## Plasma acidic metabolites across never, current and former smokers aged 40–80

Fasting plasma was collected at enrollment from adults aged 40 to 80 in a US multicenter COPD cohort. Participants are grouped by smoking status: never, current and former smokers. The current and former smokers all had at least 20 pack-years of smoking. Metabolites were measured by reversed-phase LC-MS/MS in negative ion mode.

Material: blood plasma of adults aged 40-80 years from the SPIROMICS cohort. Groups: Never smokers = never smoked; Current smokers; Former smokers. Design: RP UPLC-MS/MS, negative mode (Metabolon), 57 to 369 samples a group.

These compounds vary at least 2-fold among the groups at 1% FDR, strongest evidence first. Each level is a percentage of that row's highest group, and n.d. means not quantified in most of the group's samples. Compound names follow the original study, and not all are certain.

2-Naphthol sulfate: Never smokers = 25, Current smokers = 100, Former smokers = 25; 3-Methylcatechol sulfate: Never smokers = 25, Current smokers = 100, Former smokers = 41; 4-Vinylphenol sulfate: Never smokers = 36, Current smokers = 100, Former smokers = 47; 3-Hydroxypyridine sulfate: Never smokers = 26, Current smokers = 100, Former smokers = 46; 4-Ethylphenyl sulfate: Never smokers = 36, Current smokers = 100, Former smokers = 44; CMPF: Never smokers = 90, Current smokers = 45, Former smokers = 100; 4-Ethylcatechol sulfate: Never smokers = 44, Current smokers = 100, Former smokers = 54; Salicyluric acid: Never smokers = 46, Current smokers = 46, Former smokers = 100.

Aromatic sulfate conjugates are highest in current smokers, with 2-naphthol sulfate and 3-hydroxypyridine sulfate about four-fold above never smokers; these are products of sulfating phenolic compounds in tobacco smoke. CMPF, a furan fatty acid metabolite associated with fish intake, is lower in current smokers. Salicyluric acid, a metabolite of aspirin and dietary salicylates, is highest in former smokers, about twice the level in the other two groups.